== Yersinia pseudotuberculosis YPIII proteome across ten infection-relevant stress conditions [1-259 of 778] ==

Yersinia pseudotuberculosis strain YPIII was grown in LB medium at 26 °C to exponential phase and then exposed to stresses that mimic the host: acid, bile, high salt, a temperature shift, iron limitation by a chelator, nutritional downshift, and oxidative and nitrosative agents. These were acute shocks of 10 to 30 minutes, while hypoxia and stationary phase lasted 4 hours, and an unexposed culture served as control. Whole-cell proteins were measured by isobaric-tag mass spectrometry, and each protein's level is compared across the eleven conditions.

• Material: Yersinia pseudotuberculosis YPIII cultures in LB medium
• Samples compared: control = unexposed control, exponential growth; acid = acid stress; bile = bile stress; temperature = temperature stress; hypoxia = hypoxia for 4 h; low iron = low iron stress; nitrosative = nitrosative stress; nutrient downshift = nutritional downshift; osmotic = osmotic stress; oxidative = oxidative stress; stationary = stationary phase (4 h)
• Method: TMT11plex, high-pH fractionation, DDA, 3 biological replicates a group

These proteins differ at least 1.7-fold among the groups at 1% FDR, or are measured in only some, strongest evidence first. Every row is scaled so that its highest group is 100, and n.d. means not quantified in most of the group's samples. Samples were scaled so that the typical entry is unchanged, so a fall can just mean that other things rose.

gene	description	control	acid	bile	temperature	hypoxia	low iron	nitrosative	nutrient downshift	osmotic	oxidative	stationary
ibpB	Small heat shock protein IbpB	15	6	9	100	4	13	4	3	4	7	3
ibpA	Small heat shock protein IbpA	17	6	9	100	5	13	3	3	3	8	2
nanT	Sialic acid transporter NanT	10	6	10	7	100	8	9	12	7	7	23
YPK_4080	Glutaredoxin-family domain protein	8	8	8	8	6	8	8	10	9	100	5
ureC	Urease subunit alpha	8	8	14	9	100	8	12	8	9	8	7
ureA	Urease subunit gamma	8	8	12	10	100	9	12	8	9	8	8
ureD	Urease accessory protein UreD	10	11	16	13	100	11	14	11	11	10	10
YPK_0631	DUF3892 domain-containing protein	7	8	12	10	100	7	11	7	7	7	6
ureE	Urease accessory protein UreE	11	12	14	15	100	11	13	11	11	11	10
YPK_2059	Uncharacterized protein	10	10	12	11	100	10	11	11	9	9	11
YPK_1140		26	37	24	19	100	24	35	28	6	29	16
YPK_1980		8	8	13	28	100	9	12	8	8	8	8
YPK_2566	D-galactose/methyl-galactoside binding periplasmic protein MglB	31	28	24	32	100	29	31	34	12	27	40
YPK_0599	Aminotransferase	10	10	14	12	100	11	12	13	10	10	24
YPK_1400	Dihydrodipicolinate synthetase	12	11	15	11	100	11	13	14	11	11	40
YPK_3825	Aspartate ammonia-lyase	15	15	17	14	100	14	18	14	17	14	39
YPK_2362		11	10	15	9	100	10	12	12	9	10	25
YPK_3394	Anaerobic dimethyl sulfoxide reductase, A subunit, DmsA/YnfE family	6	6	11	7	100	6	11	6	6	6	6
lsrA	Autoinducer 2 import ATP-binding protein LsrA	24	15	34	26	27	30	24	88	34	100	9
YPK_1391	NADP-dependent malic enzyme	17	17	21	19	100	17	21	19	19	17	27
YPK_3391		10	9	14	14	100	9	13	9	8	9	12
YPK_0494	Alpha,alpha-phosphotrehalase	20	19	21	19	100	18	21	18	20	18	71
YPK_4113		22	16	21	18	100	17	21	34	17	18	30
YPK_2855	catalase	19	21	24	20	100	19	25	19	22	24	14
YPK_3393	Dimethylsulfoxide reductase, chain B	13	13	17	13	100	12	13	11	12	12	11
YPK_0992	PTS system, mannose/fructose/sorbose family, IIB subunit	19	17	22	23	100	17	19	17	18	15	48
YPK_3813	Fumarate reductase flavoprotein subunit	20	21	23	20	100	19	23	18	22	19	22
YPK_0378	Maltodextrin-binding protein	26	29	21	27	91	27	29	100	13	27	26
YPK_0495	PTS system, trehalose-specific IIBC subunit	20	22	26	18	100	17	20	18	23	17	54
YPK_2049	Outer membrane protein W	15	16	19	17	100	16	20	14	15	15	10
YPK_3349		29	21	24	100	28	26	22	19	21	23	19
ureF	Urease accessory protein UreF	15	17	24	22	100	16	18	16	16	16	13
YPK_3353	Sigma 54 modulation protein/ribosomal protein S30EA	33	18	22	37	100	28	21	42	14	22	10
YPK_3948	Carbon starvation protein CstA	11	12	15	11	100	12	15	12	13	13	46
YPK_2437	Copper resistance protein C	92	82	54	82	97	84	79	100	20	80	68
YPK_1136		14	15	19	19	100	15	17	13	15	14	14
YPK_2677	Formate acetyltransferase	14	13	18	27	100	13	16	13	12	14	13
YPK_RS18560		12	9	16	36	100	10	11	12	10	13	10
bioB	Biotin synthase	20	19	19	21	14	20	19	30	20	20	100
pckA	Phosphoenolpyruvate carboxykinase (ATP)	18	19	18	19	100	18	21	19	18	18	23
YPK_1397	Uncharacterized protein	29	33	25	100	32	34	30	31	18	30	22
YPK_1378	Sulfatase	22	19	24	17	100	21	24	23	21	21	48
gcvT	Aminomethyltransferase	27	27	26	23	100	25	29	28	27	25	58
YPK_3814	Succinate dehydrogenase iron-sulfur subunit	13	14	16	15	100	13	15	14	15	14	18
YPK_3067	Cupin 4 family protein	13	13	17	15	100	12	14	13	13	13	15
frdC	Fumarate reductase subunit C	9	10	14	11	100	12	13	11	16	12	14
YPK_2743	Lipoprotein	19	17	16	15	15	19	19	100	9	24	8
YPK_4112	MIP family channel protein	24	16	23	18	100	20	25	49	20	18	31
YPK_0356		33	33	24	33	23	31	32	32	34	30	100
YPK_1125	Extracellular solute-binding protein family 5	22	24	21	25	100	24	25	24	18	24	23
YPK_1553	UPF0304 protein YPK_1553	18	18	21	22	100	19	22	25	19	20	23
nagB	Glucosamine-6-phosphate deaminase	21	20	19	24	100	21	21	22	21	31	49
YPK_2199	Uncharacterized protein	28	26	29	100	57	26	25	30	24	29	25
YPK_2398	Flagellar protein FliL	78	62	99	26	55	87	85	84	100	85	78
YPK_3991	Glycerol-3-phosphate dehydrogenase	14	12	19	18	100	15	19	23	12	14	11
purH	Bifunctional purine biosynthesis protein PurH	34	36	29	33	26	34	36	32	38	32	100
YPK_3976		63	36	65	100	29	57	28	20	20	50	16
YPK_0242	Peptidyl-prolyl cis-trans isomerase	58	54	41	59	65	61	55	59	24	60	100
YPK_2197	HEAT repeat domain-containing protein	27	23	26	100	45	24	20	27	22	26	21
YPK_0431	Carbohydrate uptake (CUT2 family) ABC transporter, periplasmic carbohydrate-binding protein	37	34	31	40	100	36	38	39	19	35	41
YPK_4237	Extracellular solute-binding protein family 3	37	23	19	20	35	27	28	100	11	43	25
YPK_4125	Sulfate ABC transporter, periplasmic sulfate-binding protein	29	23	18	26	29	24	26	100	12	31	18
sucC	Succinate--CoA ligase [ADP-forming] subunit beta	33	36	29	34	34	33	35	34	38	32	100
YPK_3155		31	31	25	31	23	34	32	32	34	29	100
YPK_3389	Cytochrome b562	69	87	46	73	35	67	67	68	20	100	90
YPK_0463	Quinone oxidoreductase, YhdH/YhfP family	22	23	26	30	100	21	25	19	23	21	20
YPK_1554	HAD-superfamily hydrolase, subfamily IA, variant 3	36	33	28	38	100	37	36	35	32	36	41
purT	Formate-dependent phosphoribosylglycinamide formyltransferase	33	38	33	34	27	34	36	36	41	34	100
YPK_0136	Gluconokinase	24	23	27	80	100	26	28	27	24	27	43
YPK_2097	Putative glucose-6-phosphate 1-epimerase	34	29	27	30	100	30	30	28	27	30	40
YPK_0435	FGGY-family pentulose kinase	21	20	21	21	100	20	23	22	20	21	29
YPK_0426	Xanthine/uracil/vitamin C permease	36	38	40	35	30	37	38	37	45	35	100
YPK_0972	Arabinogalactan endo-beta-1,4-galactanase	35	34	30	42	72	34	36	45	26	34	100
YPK_2965		34	36	30	37	34	35	37	35	38	33	100
YPK_3398	Carbohydrate uptake ABC transporter 2 (CUT2) family, periplasmic carbohydrate-binding protein	44	46	38	47	100	44	50	48	22	42	69
YPK_3724		85	92	94	80	32	82	94	77	100	85	37
PIBX088		84	77	94	63	44	85	88	82	100	83	31
purC	Phosphoribosylaminoimidazole-succinocarboxamide synthase	33	34	27	36	36	35	35	38	35	34	100
YPK_2762	PTS system, fructose subfamily, IIC subunit	77	83	79	83	50	75	86	76	100	77	31
YPK_0377	Maltose/maltodextrin transport system permease protein	28	29	32	26	98	28	33	100	34	29	38
YPK_2748	TonB-dependent receptor	100	90	99	91	54	97	86	91	89	88	31
YPK_1128	ABC transporter related	14	16	22	22	100	16	17	15	15	15	18
YPK_3412	Arogenate dehydratase	51	42	39	30	100	48	49	59	24	54	38
YPK_2739	Serine transporter	36	31	40	31	100	35	36	37	37	32	77
grcA	Autonomous glycyl radical cofactor	29	21	27	100	96	24	22	23	18	24	22
glyA	Serine hydroxymethyltransferase	38	39	31	37	44	38	39	36	40	37	100
YPK_3990		17	18	24	20	100	18	19	19	15	16	14
YPK_3989	Anaerobic glycerol-3-phosphate dehydrogenase subunit C	12	12	17	14	100	12	15	12	12	11	13
YPK_2733	Glutaredoxin, GrxA family	31	37	26	41	53	39	37	39	36	100	49
dnaK	Chaperone protein DnaK	51	44	41	100	35	48	46	40	43	45	30
YPK_0432	ABC transporter related	26	26	31	27	100	25	26	25	25	24	31
YPK_4141		29	31	28	33	100	29	32	28	30	30	33
YPK_1463	Extracellular solute-binding protein family 1	57	52	38	53	44	55	53	71	24	56	100
nanE	Putative N-acetylmannosamine-6-phosphate 2-epimerase	20	17	21	19	100	19	17	21	17	19	53
YPK_3632	Osmotically-inducible protein Y	92	100	56	91	77	84	81	76	28	80	77
YPK_1819	KTSC domain-containing protein	33	29	31	35	100	32	31	31	28	31	31
YPK_0555	Mannitol dehydrogenase domain	31	29	32	55	100	28	32	29	27	28	43
YPK_3663	Uncharacterized protein	100	34	83	36	14	23	20	17	22	17	9
mdh	Malate dehydrogenase	40	44	31	42	61	41	44	40	46	41	100
YPK_1144	Phosphotransferase system lactose/cellobiose-specific IIB subunit	32	29	27	31	100	32	33	36	31	30	39
YPK_2967	Dihydrolipoyllysine-residue succinyltransferase component of 2-oxoglutarate dehydrogenase complex	37	39	39	35	32	35	38	36	43	34	100
YPK_1884	YjbD family (DUF3811)	50	30	39	22	100	47	30	41	26	49	37
YPK_1811	Fructosamine kinase	39	32	35	32	100	35	33	36	33	35	26
YPK_4196	Thiol:disulfide interchange protein	79	78	56	85	86	86	82	86	33	87	100
YPK_3715		19	18	28	29	100	16	18	15	16	15	16
YPK_1275		78	90	72	82	29	87	80	65	87	100	47
YPK_0434	Monosaccharide-transporting ATPase	26	27	33	28	100	27	29	29	30	27	36
YPK_0152	Glycerol-3-phosphate dehydrogenase	42	22	38	28	100	26	29	38	18	30	55
YPK_3452	peptidase Do	44	38	43	100	33	41	38	36	39	37	27
YPK_1117	Ribonucleoside-diphosphate reductase	59	56	64	60	41	66	70	70	63	100	27
purM	Phosphoribosylformylglycinamidine cyclo-ligase	41	42	31	41	29	41	39	39	41	38	100
YPK_1507	DUF406 family protein	32	27	30	34	100	32	29	29	27	30	37
YPK_0382	Maltose operon periplasmic	37	40	33	40	72	42	44	100	35	41	31
YPK_1731	Selenoprotein ydfZ	30	30	26	100	51	32	30	37	25	31	45
YPK_1132		21	21	27	21	100	21	23	21	24	23	16
YPK_0235	Nitrite reductase (NAD(P)H), large subunit	16	12	26	16	100	14	13	13	11	13	11
YPK_1941	NAD(P) transhydrogenase subunit alpha	37	35	42	42	100	36	37	34	41	35	33
YPK_0381		34	36	38	33	100	35	37	88	38	33	39
rplL	Large ribosomal subunit protein bL12	48	69	100	42	12	62	67	62	56	57	22
YPK_0380	ABC transporter related	20	20	23	20	84	21	24	100	22	21	25
YPK_0161	Alpha-1,4 glucan phosphorylase	30	30	36	28	100	29	34	82	34	31	54
ppnP	Pyrimidine/purine nucleoside phosphorylase	47	41	31	41	100	41	44	63	37	39	62
YPK_2764	Multiphosphoryl transfer protein	86	95	90	95	54	88	92	84	100	84	35
YPK_0013	Putative transport protein YPK_0013	14	15	21	14	100	14	18	15	15	15	14
YPK_0520	peptidase Do	48	37	44	100	39	41	36	36	34	37	38
bioF	8-amino-7-oxononanoate synthase	43	44	43	41	29	46	42	47	47	44	100
YPK_0975		34	35	36	40	45	34	35	36	38	31	100
YPK_3380	L-fucose isomerase-like protein	35	36	39	35	100	34	39	39	38	36	55
YPK_2944	Galactose-1-phosphate uridylyltransferase	33	30	30	39	100	30	30	33	28	29	42
YPK_4004	TIM-barrel domain-containing protein	40	36	35	100	76	41	38	39	35	36	51
YPK_0991	Phosphotransferase system PTS sorbose-specific IIC subunit	27	25	32	26	100	24	26	21	26	22	56
deoB	Phosphopentomutase	43	40	36	67	100	41	39	42	37	41	38
PIBX090		64	100	87	34	25	58	77	67	52	65	20
YPK_4000	Medium/long-chain acyl-CoA thioesterase YigI	49	52	46	50	31	50	52	51	55	53	100
YPK_0364	malate synthase	86	100	66	90	54	88	97	98	93	87	37
YPK_1195	Tyr recombinase domain-containing protein	56	38	58	36	29	39	28	23	22	100	20
groES	Co-chaperonin GroES	47	43	36	100	34	47	39	38	39	41	41
YPK_3950	Uridine phosphorylase	41	24	38	45	100	34	27	32	25	32	44
YPK_2674	asparaginase	26	23	24	38	100	23	26	22	22	21	32
YPK_1843	Phosphoenolpyruvate synthase	38	40	41	38	36	38	42	40	45	38	100
YPK_0602	YheO domain protein	34	35	40	36	100	36	37	37	38	36	49
YPK_3826	C4-dicarboxylate transporter	27	25	32	26	100	25	30	27	29	23	29
YPK_2565	Ribose/galactose/methyl galactoside import ATP-binding protein	38	33	46	36	100	32	36	38	36	34	53
YPK_1676	Antibiotic biosynthesis monooxygenase	45	40	30	47	100	42	40	40	34	41	50
YPK_0128	D-lyxose ketol-isomerase	24	25	30	29	100	23	23	21	20	22	24
YPK_2763	Phosphofructokinase	89	100	88	95	56	88	94	82	89	84	38
YPK_0788	Major facilitator superfamily MFS_1	82	86	84	79	48	80	83	73	95	100	32
pyrI	Aspartate carbamoyltransferase regulatory chain	40	39	38	38	55	40	39	39	43	39	100
YPK_3031	Cold shock-like protein CspB	49	49	33	45	88	50	48	43	43	47	100
YPK_0442	Cold shock-like protein CspB	74	86	58	57	21	72	80	100	77	73	22
YPK_2235	Protein PhoH	92	37	82	63	100	58	33	94	27	62	30
YPK_3691	Anaerobic ribonucleoside-triphosphate reductase	20	19	25	59	100	20	22	20	19	20	27
YPK_3656	Glycoprotein/receptor	67	66	56	23	42	69	89	100	38	81	69
YPK_2963	Cytochrome d ubiquinol oxidase, subunit II	32	36	41	40	100	33	35	29	38	31	40
YPK_1399	Dyp-type peroxidase family	37	37	39	50	100	38	40	37	38	37	48
dps	DNA protection during starvation protein	43	46	50	44	49	45	46	45	49	100	33
gcvP	Glycine dehydrogenase (decarboxylating)	32	35	39	32	100	33	42	37	41	36	64
YPK_0039	Formate dehydrogenase iron-sulfur subunit	39	37	43	38	100	36	38	38	41	37	59
YPK_4231	Phosphate-binding protein PstS	87	84	62	100	71	85	82	77	35	81	54
hslU	ATP-dependent protease ATPase subunit HslU	54	44	48	100	41	46	44	40	41	43	38
deoD	Purine nucleoside phosphorylase DeoD-type	44	41	39	59	100	41	40	39	40	40	43
YPK_3974	Extracellular ligand-binding receptor	52	55	46	55	38	54	52	100	30	58	52
YPK_2969	Succinate dehydrogenase iron-sulfur subunit	37	36	37	40	36	39	42	44	45	37	100
ndk	Nucleoside diphosphate kinase	49	45	29	55	42	51	52	48	54	51	100
YPK_1535		42	44	43	42	37	41	43	41	46	40	100
YPK_2709	Chorismate mutase	64	72	47	75	100	79	72	73	27	67	75
YPK_2968	2-oxoglutarate dehydrogenase E1 component	41	46	44	39	38	40	50	44	55	44	100
YPK_0365	Isocitrate lyase	85	100	77	85	55	86	95	87	95	87	40
nanK	N-acetylmannosamine kinase	40	32	33	32	100	33	33	43	29	33	87
YPK_1591		47	46	47	49	100	42	42	38	47	43	74
YPK_0672	Biopolymer transport protein ExbB	76	87	100	85	40	94	81	83	80	89	40
YPK_2556	Putative sugar ABC transporter	42	40	31	41	44	39	40	100	20	40	36
YPK_2829	Transcriptional regulator, XRE family	54	50	45	100	38	54	48	47	48	49	42
YPK_0258	Taurine ABC transporter, periplasmic binding protein	28	22	22	22	33	23	27	100	17	31	16
YPK_2711	Cationic amino acid ABC transporter, periplasmic binding protein	100	97	67	99	79	95	96	92	34	93	59
YPK_0786	IucA/IucC family protein	80	87	87	78	40	81	81	81	80	100	32
groEL	Chaperonin GroEL	45	42	47	100	41	45	44	39	46	43	48
dadA	D-amino acid dehydrogenase	39	38	43	39	52	37	41	38	42	38	100
YPK_4131	Uncharacterized protein	100	49	75	96	79	69	48	44	26	53	32
YPK_2825	3-oxo-tetronate 4-phosphate decarboxylase	25	27	36	29	100	28	28	32	28	28	31
YPK_3010	Extracellular solute-binding protein family 3	89	100	60	99	57	96	95	95	38	95	58
YPK_2946	Aldose 1-epimerase	29	30	29	30	100	27	27	31	26	26	44
YPK_1847	FeS assembly scaffold SufA	84	90	66	47	40	88	85	84	78	100	43
YPK_0233	Formate/nitrite transporter	42	22	34	27	100	31	26	33	29	27	30
dnaJ	Chaperone protein DnaJ	65	68	71	100	45	63	61	56	65	59	39
YPK_0603	Endoribonuclease L-PSP	31	31	32	35	100	32	36	33	32	32	44
YPK_3378	Transcriptional regulator, DeoR family	35	33	43	48	100	38	37	38	33	36	45
YPK_1253		48	48	46	47	39	47	53	49	57	48	100
YPK_4145		51	51	42	50	92	50	54	51	51	49	100
trhO	tRNA uridine(34) hydroxylase	95	100	98	88	38	90	86	76	90	92	57
YPK_0968	Maltodextrin-binding protein	53	38	48	59	100	50	43	68	32	43	90
YPK_3028		33	28	47	37	100	33	34	31	37	42	58
YPK_0782	Ferric aerobactin receptor	93	88	100	90	56	91	79	80	79	84	42
YPK_2451	L-serine dehydratase	67	100	54	55	38	64	73	46	65	66	74
YPK_3109	DinI family protein	63	46	35	58	87	55	52	66	44	79	100
PIBX094		79	90	87	52	43	85	90	80	100	82	38
fis	DNA-binding protein Fis	82	91	100	84	39	95	90	82	98	90	38
YPK_3156		33	36	32	37	33	37	39	39	39	38	100
YPK_2376	Extracellular solute-binding protein family 3	68	65	54	65	65	65	64	100	34	75	62
YPK_1863	Superoxide dismutase	60	60	38	63	100	60	68	57	62	55	39
YPK_3992	glycerophosphodiester phosphodiesterase	40	28	37	29	100	37	35	34	32	38	52
flhD	Flagellar transcriptional regulator FlhD	78	89	71	100	32	82	73	38	58	69	61
YPK_1942	NAD(P) transhydrogenase subunit beta	43	43	52	48	100	44	43	43	47	41	44
YPK_3309	Acyl-coenzyme A dehydrogenase	45	48	55	41	37	46	55	100	53	50	50
pyrB	Aspartate carbamoyltransferase catalytic subunit	43	43	46	47	59	43	44	43	47	45	100
YPK_1427	Phosphoenolpyruvate-protein phosphotransferase	95	97	83	100	76	96	97	88	96	94	42
YPK_1702	FAD-dependent pyridine nucleotide-disulphide oxidoreductase	90	90	98	89	68	94	92	87	100	87	42
YPK_0038	Formate dehydrogenase, alpha subunit	32	37	40	31	100	32	42	39	45	37	41
YPK_2546	L-lysine 6-monooxygenase (NADPH)	90	79	85	82	46	91	74	79	70	100	34
YPK_1723	Isocitrate dehydrogenase [NADP]	50	51	41	49	51	48	53	51	52	49	100
YPK_1855	Pyruvate kinase	99	94	100	95	92	97	96	91	93	97	41
galK	Galactokinase	45	30	38	39	100	29	29	30	27	27	41
YPK_1075	Chaperone protein Skp	65	60	41	62	89	63	56	56	40	60	100
YPK_0035	Superoxide dismutase	64	58	41	69	46	67	63	67	64	67	100
YPK_1963	Periplasmic binding protein/LacI transcriptional regulator	90	98	63	96	62	97	100	90	35	94	87
YPK_0281	Bacterioferritin	83	92	84	86	100	87	92	80	91	76	32
YPK_3788	Acyl-CoA dehydrogenase domain protein	47	50	58	42	100	44	47	42	50	46	39
kdpB	Potassium-transporting ATPase ATP-binding subunit	23	22	28	22	100	24	23	35	25	39	17
YPK_3627		40	34	46	65	100	41	38	42	35	42	31
YPK_0120	Universal stress protein	46	49	43	72	100	56	60	57	54	57	36
PIBX093		79	87	100	86	27	78	64	25	36	88	35
YPK_0026	PTS system mannitol-specific EIICBA component	74	84	81	83	62	76	100	73	98	75	38
YPK_1918	D-isomer specific 2-hydroxyacid dehydrogenase NAD-binding	51	46	48	58	100	48	46	46	42	45	50
YPK_2136	Pyruvate kinase	42	39	44	42	100	40	42	41	41	39	62
YPK_0816	Periplasmic binding protein	92	91	82	93	61	100	98	96	61	93	42
YPK_1340	Putative chaperone protein	84	85	100	81	50	80	82	80	95	80	41
hslV	ATP-dependent protease subunit HslV	66	50	53	100	38	52	44	42	43	46	39
YPK_0785	Putative siderophore biosynthesis protein IucB	88	89	95	78	45	95	88	87	83	100	33
YPK_3639	Pectinesterase	42	33	38	25	100	42	49	46	33	45	70
YPK_1165	GTP cyclohydrolase 1 type 2 homolog	52	56	46	52	79	48	41	39	51	48	100
YPK_2992	beta-N-acetylhexosaminidase	42	41	39	39	100	42	43	44	40	42	65
YPK_3487	Aconitate hydratase B	50	52	42	48	45	46	56	52	58	51	100
YPK_2204	Ribose/galactose isomerase	50	60	44	51	100	51	46	46	50	49	67
asnA	Aspartate--ammonia ligase	96	76	100	75	55	91	72	71	73	79	40
uxaC	Uronate isomerase	46	39	52	66	100	41	44	42	39	42	50
YPK_0556	Altronate dehydratase	38	36	40	50	100	36	39	39	35	36	47
YPK_3387	Periplasmic binding protein/LacI transcriptional regulator	77	78	56	91	66	74	75	75	38	70	100
YPK_0016	Alpha amylase catalytic region	54	38	62	43	100	41	42	91	37	42	52
YPK_3985	P-type Zn(2+) transporter	51	96	38	34	100	86	31	30	31	30	29
YPK_3435		32	29	33	29	32	28	31	100	29	46	57
YPK_2198	Uncharacterized protein	40	41	46	100	58	41	35	36	29	40	46
PIBX087		72	91	76	68	54	72	90	75	100	77	37
YPK_0784	IucA/IucC family protein	80	84	89	79	37	85	79	80	78	100	31
YPK_1732	3-deoxy-D-manno-oct-2-ulosonic acid (Kdo) hydroxylase	49	45	57	47	100	48	45	48	47	45	72
YPK_0973	Beta-galactosidase	43	43	46	51	93	44	51	52	50	45	100
YPK_1145	Permease IIC component	34	39	48	35	100	35	42	36	47	35	48
YPK_0998	Outer membrane autotransporter barrel domain protein	47	51	53	50	100	47	49	46	51	45	91
YPK_2964	Cytochrome bd ubiquinol oxidase subunit I	35	38	44	38	100	36	45	39	50	38	43
YPK_3491	Pyruvate dehydrogenase E1 component	84	85	92	77	67	80	95	86	100	89	41
napA	Periplasmic nitrate reductase	40	36	50	43	100	36	39	37	39	38	63
YPK_2970	Succinate dehydrogenase flavoprotein subunit	48	48	49	46	44	45	51	49	57	48	100
YPK_0151	Alpha-1,4 glucan phosphorylase	49	56	55	57	100	49	68	56	68	57	38
YPK_2971	Succinate dehydrogenase hydrophobic membrane anchor subunit	33	38	45	37	38	39	42	42	51	43	100
YPK_3325	Aminotransferase class V	41	39	45	43	100	41	44	46	42	45	45
YPK_0815	TonB-dependent siderophore receptor	97	100	100	95	60	98	92	92	100	91	42
YPK_2365	Iron uptake system component EfeO	92	94	71	92	56	98	96	98	46	100	91
YPK_1375	Extracellular solute-binding protein family 1	94	99	66	95	54	91	99	100	46	90	55
sthA	Soluble pyridine nucleotide transhydrogenase	52	54	53	49	44	49	54	56	56	60	100
YPK_3195		64	49	51	100	45	55	50	44	48	52	43

The small heat shock proteins IbpA and IbpB peak sharply after the temperature shift, as expected for chaperones induced by heat. Hypoxia stands out, with urease subunits, catalase, and DMSO reductase and fumarate reductase (enzymes of anaerobic respiration) at their highest, and ribosomal proteins lower there and in stationary phase, consistent with slowed growth. A glutaredoxin-family protein peaks under oxidative stress, whereas most acute shocks shift comparatively few proteins.